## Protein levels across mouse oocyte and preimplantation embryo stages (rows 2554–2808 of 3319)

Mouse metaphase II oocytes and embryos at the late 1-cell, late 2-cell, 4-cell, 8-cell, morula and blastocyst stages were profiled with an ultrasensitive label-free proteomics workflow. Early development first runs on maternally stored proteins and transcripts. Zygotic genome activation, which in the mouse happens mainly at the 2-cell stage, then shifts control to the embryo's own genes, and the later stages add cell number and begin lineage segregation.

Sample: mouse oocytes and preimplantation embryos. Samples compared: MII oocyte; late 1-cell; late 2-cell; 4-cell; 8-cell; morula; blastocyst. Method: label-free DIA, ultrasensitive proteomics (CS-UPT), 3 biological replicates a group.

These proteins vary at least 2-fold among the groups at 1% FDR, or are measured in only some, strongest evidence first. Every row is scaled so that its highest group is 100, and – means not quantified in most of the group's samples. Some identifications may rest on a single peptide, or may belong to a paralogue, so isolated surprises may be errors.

| symbol | name | MII oocyte | late 1-cell | late 2-cell | 4-cell | 8-cell | morula | blastocyst |
| --- | --- | --- | --- | --- | --- | --- | --- | --- |
| Gpr161 | G-protein coupled receptor 161 | – | – | 28 | 44 | 72 | 100 | 74 |
| Pmf1 | Polyamine-modulated factor 1 | 100 | 71 | 60 | 43 | 22 | 62 | 59 |
| Ptrh2 | Peptidyl-tRNA hydrolase 2, mitochondrial | 48 | 55 | 54 | 74 | 83 | 100 | 85 |
| Nme4 | Nucleoside diphosphate kinase, mitochondrial | – | – | – | – | – | 17 | 100 |
| Zc3h12c | Probable ribonuclease ZC3H12C | 56 | 100 | 65 | 84 | 73 | 52 | 26 |
| Psmc5 | 26S proteasome regulatory subunit 8 | 53 | 52 | 47 | 48 | 57 | 61 | 100 |
| Lamtor4 | Ragulator complex protein LAMTOR4 | 58 | 62 | 64 | 100 | 81 | 81 | 38 |
| Usp30 | Ubiquitin carboxyl-terminal hydrolase 30 | 100 | 94 | 89 | 87 | 58 | 61 | 45 |
| Arhgap10 | Rho GTPase-activating protein 10 | 85 | – | – | – | – | 31 | 100 |
| Ccdc25 | Coiled-coil domain-containing protein 25 | 47 | 45 | 52 | 61 | 76 | 97 | 100 |
| Nmd3 | 60S ribosomal export protein NMD3 | 60 | 46 | 48 | 57 | 86 | 77 | 100 |
| Txndc17 | Thioredoxin domain-containing protein 17 | 78 | 72 | 93 | 100 | 78 | 88 | 42 |
| Entpd1 | Ectonucleoside triphosphate diphosphohydrolase 1 | 70 | 66 | 85 | 100 | 66 | 74 | 42 |
| Pip4p1 | Type 1 phosphatidylinositol 4,5-bisphosphate 4-phosphatase | 54 | 90 | 100 | 77 | 67 | 83 | 36 |
| Inppl1 | Phosphatidylinositol 3,4,5-trisphosphate 5-phosphatase 2 | 91 | 95 | 100 | 96 | 99 | 73 | 49 |
| Paip2b | Polyadenylate-binding protein-interacting protein 2B | 73 | 100 | 55 | 62 | 44 | 49 | 33 |
| Ascc3 | Activating signal cointegrator 1 complex subunit 3 | 46 | 36 | 30 | 34 | 56 | 43 | 100 |
| Exosc2 | Exosome complex component RRP4 | 46 | 51 | 47 | 44 | 52 | 60 | 100 |
| Mrps16 | Small ribosomal subunit protein bS16m | 70 | – | – | – | – | 100 | 19 |
| Mtfr1l | Mitochondrial fission regulator 1-like | 96 | 100 | 59 | 51 | 50 | 44 | 50 |
| Orc1 | Origin recognition complex subunit 1 | 60 | 56 | 46 | 52 | 39 | 51 | 100 |
| Ankzf1 | tRNA endonuclease ANKZF1 | 36 | 52 | 45 | 39 | 64 | 62 | 100 |
| Nsd1 | Histone-lysine N-methyltransferase, H3 lysine-36 specific | 49 | 51 | 100 | 92 | 55 | 45 | 61 |
| Wiz | Protein Wiz | – | – | – | – | 27 | 38 | 100 |
| Rhob | Rho-related GTP-binding protein RhoB | 100 | 86 | 76 | 54 | 34 | 52 | 51 |
| Ccdc174 | Coiled-coil domain-containing protein 174 | 28 | – | – | – | 81 | 65 | 100 |
| Faah | Fatty-acid amide hydrolase 1 | 90 | 94 | 100 | 90 | 83 | 70 | 45 |
| Pkn2 | Serine/threonine-protein kinase N2 | 26 | 52 | 36 | 45 | 56 | 74 | 100 |
| Tubb2a | Tubulin beta-2A chain | 78 | 100 | 94 | 94 | 88 | 76 | 40 |
| Pola1 | DNA polymerase alpha catalytic subunit | 39 | 20 | 35 | 82 | 44 | 83 | 100 |
| Sephs1 | Selenide, water dikinase 1 | 46 | 48 | 48 | 56 | 52 | 62 | 100 |
| Keap1 | Kelch-like ECH-associated protein 1 | 21 | – | – | – | 31 | 54 | 100 |
| Myrf | Myelin regulatory factor | – | – | – | – | 22 | – | 100 |
| Brwd3 | Bromodomain and WD repeat-containing protein 3 | 37 | 60 | – | 26 | 69 | 45 | 100 |
| Tars2 | Threonine--tRNA ligase, mitochondrial | 42 | 100 | 42 | 33 | 55 | 24 | 83 |
| Rnps1 | RNA-binding protein with serine-rich domain 1 | 46 | 34 | 49 | 49 | 53 | 54 | 100 |
| Rnaseh2c | Ribonuclease H2 subunit C | – | 24 | – | – | – | 26 | 100 |
| Sh3bgrl2 | SH3 domain-binding glutamic acid-rich-like protein 2 | 31 | 65 | 95 | 100 | – | 83 | – |
| Fndc3a | Fibronectin type-III domain-containing protein 3A | 39 | 30 | 93 | 76 | 41 | 53 | 100 |
| Lman1 | Protein ERGIC-53 | 98 | 99 | 92 | 100 | 77 | 54 | 49 |
| Emc6 | ER membrane protein complex subunit 6 | 23 | 47 | 51 | 29 | 30 | 33 | 100 |
| Klc4 | Kinesin light chain 4 | 24 | 42 | 38 | 28 | 34 | 48 | 100 |
| Ccnk | Cyclin-K | – | – | 28 | 72 | 58 | 91 | 100 |
| Ppp1cc | Serine/threonine-protein phosphatase PP1-gamma catalytic subunit | 43 | 57 | 53 | 73 | 83 | 93 | 100 |
| Coasy | Bifunctional coenzyme A synthase | 83 | 82 | 98 | 100 | 97 | 88 | 48 |
| Shcbp1 | SHC SH2 domain-binding protein 1 | 100 | 76 | 67 | 61 | 62 | 40 | 46 |
| Uap1 | UDP-N-acetylhexosamine pyrophosphorylase | 40 | 68 | 33 | 66 | 71 | 100 | 82 |
| Brdt | Bromodomain testis-specific protein | 72 | 100 | 49 | 37 | 55 | 25 | 24 |
| Syt5 | Synaptotagmin-5 | 100 | 95 | 80 | 98 | 39 | 59 | 28 |
| Phospho2 | Pyridoxal phosphate phosphatase PHOSPHO2 | 57 | 81 | 100 | 73 | 72 | 51 | 37 |
| Scamp1 | Secretory carrier-associated membrane protein 1 | 94 | 86 | 100 | 95 | 68 | 65 | 48 |
| Atp5mg | ATP synthase F(0) complex subunit g, mitochondrial | 47 | 37 | 47 | 49 | 58 | 69 | 100 |
| Celf2 | CUGBP Elav-like family member 2 | 100 | 73 | 29 | 23 | 41 | 63 | 62 |
| Reep6 | Receptor expression-enhancing protein 6 | 38 | 96 | 73 | 100 | 56 | 42 | 32 |
| Lhpp | Phospholysine phosphohistidine inorganic pyrophosphate phosphatase | 97 | 91 | 92 | 100 | 80 | 79 | 38 |
| Uri1 | Unconventional prefoldin RPB5 interactor | 67 | 66 | 46 | 55 | – | 20 | 100 |
| Dlg3 | Disks large homolog 3 | – | – | – | – | 34 | 40 | 100 |
| Cd151 | CD151 antigen | 88 | 79 | 100 | 71 | 40 | 30 | 20 |
| Trmt1 | tRNA (guanine(26)-N(2))-dimethyltransferase | 54 | 56 | 50 | 44 | 59 | 51 | 100 |
| Smap1 | Stromal membrane-associated protein 1 | 68 | 55 | 52 | 48 | 47 | 58 | 100 |
| Slc25a20 | Mitochondrial carnitine/acylcarnitine carrier protein | 44 | 37 | 39 | 48 | 69 | 71 | 100 |
| Arf4 | ADP-ribosylation factor 4 | 43 | 39 | 36 | 37 | 36 | 65 | 100 |
| Macir | Macrophage immunometabolism regulator | 23 | 100 | – | – | – | – | – |
| Washc3 | WASH complex subunit 3 | 100 | 81 | 65 | 63 | 33 | 26 | 80 |
| Nit2 | Omega-amidase NIT2 | 83 | 87 | 90 | 100 | 90 | 90 | 50 |
| Shroom2 | Protein Shroom2 | 57 | 63 | 100 | 80 | 60 | 51 | 38 |
| Polr2i | DNA-directed RNA polymerase II subunit RPB9 | 41 | 55 | 35 | 31 | 33 | 57 | 100 |
| Chtf18 | Chromosome transmission fidelity protein 18 homolog | 33 | 25 | 29 | 33 | 53 | 63 | 100 |
| Parg | Poly(ADP-ribose) glycohydrolase | 53 | 56 | 45 | 43 | 62 | 64 | 100 |
| Ktn1 | Kinectin | 100 | 94 | 87 | 75 | 63 | 49 | 62 |
| Atad1 | Outer mitochondrial transmembrane helix translocase | 100 | 91 | 92 | 77 | 81 | 67 | 47 |
| Cldn4 | Claudin-4 | 59 | 43 | 45 | 50 | 36 | 31 | 100 |
| Dera | Deoxyribose-phosphate aldolase | 85 | 82 | 87 | 95 | 100 | 77 | 50 |
| Man1b1 | Endoplasmic reticulum mannosyl-oligosaccharide 1,2-alpha-mannosidase | 23 | 42 | 37 | 52 | 56 | 81 | 100 |
| Lyrm4 | LYR motif-containing protein 4 | 69 | 80 | 95 | 100 | 76 | 86 | 47 |
| Polm | DNA-directed DNA/RNA polymerase mu | 83 | 100 | 60 | 71 | 35 | 40 | 37 |
| Bacc1 | BPTF-associated chromatin complex component 1 | – | – | – | – | – | 28 | 100 |
| Serinc5 | Serine incorporator 5 | 48 | 69 | 74 | 100 | 81 | 77 | 38 |
| Rab5a | Ras-related protein Rab-5A | 51 | 50 | 55 | 66 | 77 | 100 | 67 |
| Plod3 | Multifunctional procollagen lysine hydroxylase and glycosyltransferase LH3 | – | 29 | – | – | 32 | 32 | 100 |
| Vps37c | Vacuolar protein sorting-associated protein 37C | 100 | 100 | 83 | 89 | 45 | 25 | 36 |
| Zdhhc13 | Palmitoyltransferase ZDHHC13 | 75 | 86 | 100 | 88 | 94 | 51 | 32 |
| Hspb1 | Heat shock protein beta-1 | 35 | 34 | 100 | 74 | 50 | 59 | 77 |
| Akap17b | A-kinase anchor protein 17B | 78 | 100 | 93 | 95 | 49 | – | 35 |
| Osbpl2 | Oxysterol-binding protein-related protein 2 | – | – | 100 | 32 | 61 | – | 51 |
| Tpmt | Thiopurine S-methyltransferase | 99 | 75 | 89 | 90 | 100 | 91 | 41 |
| Pgm2l1 | Glucose 1,6-bisphosphate synthase | 83 | 67 | 75 | 100 | 92 | 84 | 40 |
| Arfgef1 | Brefeldin A-inhibited guanine nucleotide-exchange protein 1 | 100 | 91 | 88 | 76 | 66 | 46 | 52 |
| Sp1 | Transcription factor Sp1 | – | – | – | – | – | 19 | 100 |
| Snrpe | Small nuclear ribonucleoprotein E | 36 | 50 | 41 | 39 | 44 | 77 | 100 |
| Smad3 | Mothers against decapentaplegic homolog 3 | 48 | 100 | 69 | 47 | 38 | 43 | 42 |
| Ints3 | Integrator complex subunit 3 | 40 | 38 | 42 | 39 | 59 | 74 | 100 |
| Rprd1a | Regulation of nuclear pre-mRNA domain-containing protein 1A | 63 | 72 | 27 | 27 | 52 | 31 | 100 |
| Plekhg5 | Pleckstrin homology domain-containing family G member 5 | – | – | – | 24 | 78 | 100 | 47 |
| Ggps1 | Geranylgeranyl pyrophosphate synthase | 63 | 58 | 62 | 100 | 82 | 68 | 33 |
| Dicer1 | Endoribonuclease Dicer | 56 | 100 | 30 | 46 | 19 | 23 | 34 |
| Gimap5/Gimap3 | GTPase IMAP family member 5 | 69 | 100 | 90 | 92 | 79 | 59 | 30 |
| Tmx1 | Thioredoxin-related transmembrane protein 1 | 42 | 49 | 39 | 37 | – | 26 | 100 |
| Tmem263 | Transmembrane protein 263 | 57 | 70 | 70 | 56 | 44 | 29 | 100 |
| Ubqln1 | Ubiquilin-1 | 100 | 27 | 32 | 24 | 31 | 26 | 19 |
| Mrpl44 | Large ribosomal subunit protein mL44 | 31 | 63 | 32 | 19 | 28 | – | 100 |
| Rfc1 | Replication factor C subunit 1 | 49 | 49 | 52 | 44 | 61 | 68 | 100 |
| Q3TQI7 | Splicing factor C9orf78 homolog | – | – | – | – | 32 | – | 100 |
| Polr2c | DNA-directed RNA polymerase II subunit RPB3 | 56 | 67 | 41 | 39 | 51 | 61 | 100 |
| Alg10b | Dol-P-Glc:Glc(2)Man(9)GlcNAc(2)-PP-Dol alpha-1,2-glucosyltransferase | 100 | 83 | 72 | 79 | 95 | 65 | 43 |
| Lnx2 | Ligand of Numb protein X 2 | 100 | 19 | 30 | – | – | – | 11 |
| Brox | BRO1 domain-containing protein BROX | 74 | 68 | 88 | 100 | 87 | 86 | 41 |
| Agfg2 | Arf-GAP domain and FG repeat-containing protein 2 | 86 | 91 | 100 | 94 | 89 | 81 | 27 |
| Calm1/Calm2/Calm3 | Calmodulin-1 | 81 | 71 | 96 | 100 | 55 | 84 | 39 |
| E2f5 | Transcription factor E2F5 | 88 | 100 | 30 | 40 | – | 36 | – |
| Birc6 | Dual E2 ubiquitin-conjugating enzyme/E3 ubiquitin-protein ligase BIRC6 | 94 | 91 | 70 | 61 | 50 | 47 | 100 |
| Erp44 | Endoplasmic reticulum resident protein 44 | 45 | 25 | 33 | 26 | 19 | 33 | 100 |
| Copg2 | Coatomer subunit gamma-2 | 81 | 83 | 81 | 92 | 100 | 90 | 50 |
| Fis1 | Mitochondrial fission 1 protein | 100 | 58 | 61 | 71 | 63 | 49 | 34 |
| Usp16 | Ubiquitin carboxyl-terminal hydrolase 16 | 40 | 44 | 43 | 53 | 90 | 88 | 100 |
| Zc3h14 | Zinc finger CCCH domain-containing protein 14 | 88 | 84 | 49 | 48 | 48 | 66 | 100 |
| Cab39l | Calcium-binding protein 39-like | 82 | 84 | 88 | 97 | 100 | 82 | 44 |
| Vcan | Versican core protein | 100 | 87 | 78 | 60 | 56 | 65 | 39 |
| Nlrp14 | NACHT, LRR and PYD domains-containing protein 14 | 92 | 70 | 87 | 84 | 100 | 80 | 37 |
| Bud23 | 18S rRNA (guanine-N(7))-methyltransferase | – | – | – | – | 45 | 58 | 100 |
| Thoc3 | THO complex subunit 3 | 45 | 53 | 48 | 50 | 72 | 94 | 100 |
| Sgpl1 | Sphingosine-1-phosphate lyase 1 | 51 | 57 | 62 | 47 | 51 | 44 | 100 |
| Tdp2 | Tyrosyl-DNA phosphodiesterase 2 | 88 | 100 | 53 | 67 | 61 | 48 | 37 |
| Ephb3 | Ephrin type-B receptor 3 | – | – | – | – | 26 | – | 100 |
| Zfyve19 | Abscission/NoCut checkpoint regulator | 88 | 100 | 88 | 90 | 68 | 67 | 41 |
| Il6st | Interleukin-6 receptor subunit beta | 73 | 75 | 100 | 74 | 24 | – | – |
| Stmn3 | Stathmin-3 | – | – | 64 | 69 | 92 | 100 | 40 |
| Oaz3 | Ornithine decarboxylase antizyme 3 | – | 100 | 98 | 85 | 73 | 96 | 25 |
| Zwilch | Protein zwilch homolog | 84 | 100 | 89 | 84 | 82 | 68 | 43 |
| Rac1 | Ras-related C3 botulinum toxin substrate 1 | 80 | 85 | 100 | 92 | 79 | 85 | 50 |
| Zbtb18 | Zinc finger and BTB domain-containing protein 18 | 100 | 87 | 78 | 65 | 58 | 36 | 33 |
| Pofut2 | GDP-fucose protein O-fucosyltransferase 2 | 92 | 93 | 100 | 97 | 74 | 56 | 48 |
| Atg7 | Ubiquitin-like modifier-activating enzyme ATG7 | 48 | 46 | 48 | 52 | 80 | 87 | 100 |
| Chmp5 | Charged multivesicular body protein 5 | 87 | 99 | 100 | 91 | 68 | 55 | 42 |
| Glg1 | Golgi apparatus protein 1 | 43 | 39 | 54 | 27 | 43 | 39 | 100 |
| Egln1 | Egl nine homolog 1 | 68 | 88 | 63 | 52 | 41 | 40 | 100 |
| Ung | Uracil-DNA glycosylase | 24 | 26 | 29 | 33 | 56 | 79 | 100 |
| Kcnh3 | Voltage-gated inwardly rectifying potassium channel KCNH3 | 100 | 89 | 82 | 85 | 67 | 44 | 27 |
| Rabgap1 | Rab GTPase-activating protein 1 | 100 | 94 | 92 | 83 | 90 | 70 | 43 |
| Rcor2 | REST corepressor 2 | – | – | – | 27 | 46 | 63 | 100 |
| Acp1 | Low molecular weight phosphotyrosine protein phosphatase | 76 | 84 | 94 | 100 | 82 | 87 | 50 |
| Psmd13 | 26S proteasome non-ATPase regulatory subunit 13 | 54 | 45 | 51 | 55 | 67 | 72 | 100 |
| Nup210 | Nuclear pore membrane glycoprotein 210 | 45 | 100 | 61 | 45 | 25 | – | 69 |
| Sephs2 | Selenide, water dikinase 2 | 72 | 89 | 81 | 100 | 80 | 73 | 42 |
| Wdsub1 | WD repeat, SAM and U-box domain-containing protein 1 | 76 | 100 | 96 | 78 | 45 | 59 | 33 |
| Gba1 | Lysosomal acid glucosylceramidase | – | – | – | 96 | 41 | 27 | 100 |
| Dph2 | 2-(3-amino-3-carboxypropyl)histidine synthase subunit 2 | 30 | 34 | 43 | 82 | 97 | 100 | 59 |
| Srpk1 | SRSF protein kinase 1 | 55 | 47 | 56 | 49 | 64 | 73 | 100 |
| Ttc33 | Tetratricopeptide repeat protein 33 | 100 | 88 | 60 | 46 | 43 | 36 | 66 |
| Trmt5 | tRNA (guanine(37)-N(1))-methyltransferase | 43 | 39 | 43 | 39 | 40 | 61 | 100 |
| Fbxl12 | F-box/LRR-repeat protein 12 | 38 | – | 100 | – | – | 19 | – |
| H3-5/H3-3a | Histone H3.3C | 13 | 37 | – | – | 77 | 100 | – |
| Clp1 | Polyribonucleotide 5'-hydroxyl-kinase Clp1 | 81 | 42 | 31 | 38 | 48 | 68 | 100 |
| Map2k4 | Dual specificity mitogen-activated protein kinase kinase 4 | 88 | 92 | 100 | 97 | 93 | 88 | 50 |
| Utp3 | Something about silencing protein 10 | – | – | 36 | 36 | 52 | 67 | 100 |
| Slc25a5 | ADP/ATP translocase 2 | 52 | 44 | 54 | 54 | 67 | 66 | 100 |
| Tmem33 | Transmembrane protein 33 | 30 | 31 | 27 | 39 | 42 | 59 | 100 |
| Mms19 | MMS19 nucleotide excision repair protein homolog | 96 | 81 | 96 | 96 | 100 | 75 | 43 |
| Ppp1r8 | Nuclear inhibitor of protein phosphatase 1 | – | – | 31 | 44 | 62 | 56 | 100 |
| Pla2g15 | Lysosomal phospholipase A and acyltransferase | 58 | 43 | 42 | 47 | 47 | 85 | 100 |
| Mrps27 | Small ribosomal subunit protein mS27 | 42 | 40 | 26 | 30 | 54 | 50 | 100 |
| Helq | Helicase POLQ-like | 56 | 83 | 87 | 92 | 100 | 77 | 45 |
| Eif3m | Eukaryotic translation initiation factor 3 subunit M | 46 | 34 | 47 | 43 | 63 | 75 | 100 |
| Blm | RecQ-like DNA helicase BLM | 33 | 78 | 30 | 31 | 50 | 28 | 100 |
| Focad | Focadhesin | 93 | 82 | 83 | 83 | 100 | 84 | 40 |
| Commd2 | COMM domain-containing protein 2 | 100 | 90 | 65 | 73 | 47 | 53 | 91 |
| Rps6ka6 | Ribosomal protein S6 kinase alpha-6 | 79 | 99 | 100 | 95 | 55 | 47 | 24 |
| Hoxd11/Hoxa11/Hoxc11 | Homeobox protein Hox-D11 | 60 | 89 | 49 | 60 | 71 | 100 | 32 |
| Mrps9 | Small ribosomal subunit protein uS9m | 27 | 25 | 27 | 30 | 29 | 32 | 100 |
| Mapk14 | Mitogen-activated protein kinase 14 | 34 | – | – | 51 | 65 | 60 | 100 |
| Znf638 | Zinc finger protein 638 | 50 | 50 | 52 | 56 | 75 | 66 | 100 |
| Zup1 | Zinc finger-containing ubiquitin peptidase 1 | 100 | 62 | 38 | 34 | – | – | – |
| Lmnb2 | Lamin-B2 | 70 | 66 | 52 | 47 | 58 | 64 | 100 |
| Taf1c | TATA box-binding protein-associated factor RNA polymerase I subunit C | – | – | – | 38 | 57 | 76 | 100 |
| Far1 | Fatty acyl-CoA reductase 1 | 100 | 96 | 78 | 61 | 55 | 65 | 47 |
| Nemf | Ribosome quality control complex subunit NEMF | 67 | 58 | 51 | 49 | 53 | 66 | 100 |
| Ctcf | Transcriptional repressor CTCF | – | – | – | 22 | 38 | 25 | 100 |
| Stxbp1 | Syntaxin-binding protein 1 | 100 | 91 | 92 | 81 | 80 | 62 | 46 |
| Rfc3 | Replication factor C subunit 3 | 49 | 40 | 39 | 43 | 50 | 50 | 100 |
| Mrpl18 | Large ribosomal subunit protein uL18m | 24 | 35 | – | – | 34 | 35 | 100 |
| Asxl1 | Polycomb group protein ASXL1 | 25 | 100 | – | – | – | – | – |
| Ccdc50 | Coiled-coil domain-containing protein 50 | 82 | 100 | 95 | 84 | 47 | 62 | 56 |
| Strip1 | Striatin-interacting protein 1 | 91 | 100 | 54 | 53 | 47 | 50 | 52 |
| Eif4g3 | Eukaryotic translation initiation factor 4 gamma 3 | 100 | 98 | 38 | 37 | 39 | 38 | 53 |
| Camk2d | Calcium/calmodulin-dependent protein kinase type II subunit delta | 81 | 79 | 94 | 93 | 100 | 83 | 43 |
| Trappc1 | Trafficking protein particle complex subunit 1 | 96 | 97 | 98 | 96 | 100 | 85 | 43 |
| Copz1 | Coatomer subunit zeta-1 | 73 | 91 | 91 | 91 | 85 | 100 | 48 |
| Hirip3 | HIRA-interacting protein 3 | 78 | 100 | 74 | 76 | 43 | 43 | 69 |
| Unc45a | Protein unc-45 homolog A | 51 | 48 | 52 | 56 | 57 | 54 | 100 |
| Smad5 | Mothers against decapentaplegic homolog 5 | 35 | 79 | 68 | – | – | 28 | 100 |
| Rabgef1 | Rab5 GDP/GTP exchange factor | 40 | 53 | 94 | 100 | 74 | 76 | 47 |
| Klhl8 | Kelch-like protein 8 | 100 | 97 | 36 | 27 | – | – | – |
| Cry1 | Cryptochrome-1 | 88 | 100 | 45 | 32 | 39 | 41 | 52 |
| Nap1l1 | Nucleosome assembly protein 1-like 1 | 49 | 47 | 56 | 69 | 74 | 100 | 61 |
| Nup35 | Nucleoporin NUP35 | 45 | 99 | 65 | 77 | 62 | 68 | 100 |
| Piwil1 | Piwi-like protein 1 | 100 | 91 | 89 | 75 | 91 | 77 | 47 |
| Yeats2 | YEATS domain-containing protein 2 | – | – | – | – | 24 | – | 100 |
| Tmx3 | Protein disulfide-isomerase TMX3 | 71 | 70 | 69 | 72 | 51 | 41 | 100 |
| Lonp2 | Lon protease homolog 2, peroxisomal | 35 | 40 | 49 | 34 | 58 | 100 | 66 |
| Pola2 | DNA polymerase alpha subunit B | 93 | 84 | 54 | 56 | 52 | 49 | 100 |
| Mettl16 | RNA N(6)-adenosine-methyltransferase METTL16 | 33 | – | – | – | 44 | 63 | 100 |
| Slit2 | Slit homolog 2 protein | 93 | 100 | 72 | 49 | 47 | 40 | 62 |
| Wwtr1 | WW domain-containing transcription regulator protein 1 | – | – | – | – | – | 29 | 100 |
| Plek | Pleckstrin | 100 | 98 | 64 | 85 | 48 | 48 | 27 |
| Fhod3 | FH1/FH2 domain-containing protein 3 | 100 | 38 | – | 30 | 82 | – | 75 |
| Naca | Nascent polypeptide-associated complex subunit alpha, muscle-specific form | 52 | 46 | 46 | 55 | 45 | 62 | 100 |
| Ddhd2 | Triacylglycerol hydrolase DDHD2 | 92 | 91 | 75 | 100 | 83 | 74 | 43 |
| Ftl1 | Ferritin light chain 1 | 61 | 57 | 61 | 66 | 48 | 55 | 100 |
| Espl1 | Separin | 100 | 64 | 68 | 49 | 54 | 48 | 60 |
| Znf513 | Zinc finger protein 513 | 100 | 68 | – | – | – | – | 24 |
| Kin | DNA/RNA-binding protein KIN17 | – | – | 27 | 48 | 70 | 91 | 100 |
| Msrb3 | Methionine-R-sulfoxide reductase B3, mitochondrial | 100 | 83 | 98 | 85 | 66 | 41 | 36 |
| Manf | Mesencephalic astrocyte-derived neurotrophic factor | 96 | 79 | 100 | 95 | 60 | 47 | 64 |
| Cfl1 | Cofilin-1 | 89 | 87 | 88 | 100 | 78 | 87 | 47 |
| Gosr2 | Golgi SNAP receptor complex member 2 | 98 | 100 | 91 | 81 | 62 | 48 | 73 |
| Rab10 | Ras-related protein Rab-10 | 87 | 68 | 82 | 100 | 90 | 73 | 47 |
| Atp6v1g1 | V-type proton ATPase subunit G 1 | 90 | 100 | 99 | 94 | 57 | 76 | 49 |
| Nuf2 | Kinetochore protein Nuf2 | 100 | 95 | 71 | 48 | 55 | 45 | 50 |
| Mrpl1 | Large ribosomal subunit protein uL1m | 28 | 26 | 31 | 27 | 25 | 31 | 100 |
| Parn | Poly(A)-specific ribonuclease PARN | 53 | 45 | 40 | 41 | 59 | 40 | 100 |
| Etf1 | Eukaryotic peptide chain release factor subunit 1 | 53 | 47 | 60 | 70 | 74 | 99 | 100 |
| Dad1 | Dolichyl-diphosphooligosaccharide--protein glycosyltransferase subunit DAD1 | 85 | 87 | 85 | 100 | 58 | 52 | 47 |
| Znf592 | Zinc finger protein 592 | 100 | 35 | 26 | – | 31 | 37 | 60 |
| Nudcd2 | NudC domain-containing protein 2 | 49 | 46 | 47 | 46 | 52 | 65 | 100 |
| Otud5 | OTU domain-containing protein 5 | 100 | 84 | 90 | 89 | 60 | 48 | 35 |
| Gsk3b | Glycogen synthase kinase-3 beta | 40 | 39 | 46 | 46 | 69 | 71 | 100 |
| Nlrp4b | NACHT, LRR and PYD domains-containing protein 4B | 89 | 70 | 78 | 74 | 100 | 81 | 33 |
| Xpnpep3 | Xaa-Pro aminopeptidase 3 | 39 | 58 | 53 | 51 | 56 | 65 | 100 |
| Naa11 | N-alpha-acetyltransferase 11 | 56 | 100 | 78 | 77 | 38 | 51 | 29 |
| Thoc7 | THO complex subunit 7 homolog | 25 | 28 | – | 25 | 43 | 54 | 100 |
| Clcn7 | H(+)/Cl(-) exchange transporter 7 | 90 | 90 | 100 | 88 | 75 | 39 | 59 |
| Siah1b | E3 ubiquitin-protein ligase SIAH1B | 100 | 56 | 45 | 36 | 33 | 28 | 29 |
| Cdk2 | Cyclin-dependent kinase 2 | 66 | 50 | 40 | 51 | 50 | 40 | 100 |
| Lmf2 | Lipase maturation factor 2 | 100 | 70 | 95 | 100 | 78 | 57 | 41 |
| Grpel1 | GrpE protein homolog 1, mitochondrial | 54 | 50 | 53 | 51 | 56 | 57 | 100 |
| Nlrp9a | NACHT, LRR and PYD domains-containing protein 9A | 90 | 69 | 89 | 84 | 100 | 84 | 46 |
| Cwc25 | Pre-mRNA-splicing factor CWC25 homolog | 93 | 100 | 81 | 88 | 50 | 71 | 26 |
| Nob1 | RNA-binding protein NOB1 | – | – | 25 | 35 | 67 | 70 | 100 |
| Ptrhd1 | Putative peptidyl-tRNA hydrolase PTRHD1 | 100 | 86 | 85 | 86 | 79 | 62 | 39 |
| Lsr | Lipolysis-stimulated lipoprotein receptor | 70 | 69 | 78 | 90 | 52 | 49 | 100 |
| Znhit3 | Zinc finger HIT domain-containing protein 3 | – | – | 31 | 49 | 55 | 55 | 100 |
| Smarcd1 | SWI/SNF-related matrix-associated actin-dependent regulator of chromatin subfamily D member 1 | – | – | – | – | 35 | 41 | 100 |
| Rheb | GTP-binding protein Rheb | 100 | 95 | 91 | 85 | 52 | 43 | 63 |
| Xpo4 | Exportin-4 | 39 | 51 | 52 | 55 | 60 | 72 | 100 |
| Rabac1 | Prenylated Rab acceptor protein 1 | 96 | 100 | 100 | 93 | 57 | 76 | 47 |
| Jag1 | Protein jagged-1 | 100 | 96 | 62 | 59 | 41 | 30 | – |
| Stau1 | Double-stranded RNA-binding protein Staufen homolog 1 | 97 | 100 | 64 | 59 | 48 | 48 | 83 |
| Talpid3 | Protein TALPID3 | 95 | 100 | 83 | 59 | 37 | 51 | 27 |
| Fcsk | L-fucose kinase | 100 | 91 | 98 | 99 | 98 | 92 | 46 |
| Csnk1e | Casein kinase I isoform epsilon | 58 | 47 | 47 | 54 | 86 | 100 | 96 |
| Zc3h18 | Zinc finger CCCH domain-containing protein 18 | 57 | 71 | 43 | 44 | 50 | 60 | 100 |
| Slc31a1 | High affinity copper uptake protein 1 | 100 | 58 | 74 | 58 | – | – | 24 |
| Ube2z | Ubiquitin-conjugating enzyme E2 Z | 96 | 92 | 92 | 100 | 87 | 88 | 48 |
| Znrd2 | Protein ZNRD2 | 100 | 62 | 66 | 47 | 42 | 50 | 22 |
| Zrsr2 | U2 small nuclear ribonucleoprotein auxiliary factor 35 kDa subunit-related protein 2 | 100 | 54 | 24 | 29 | 63 | 65 | 82 |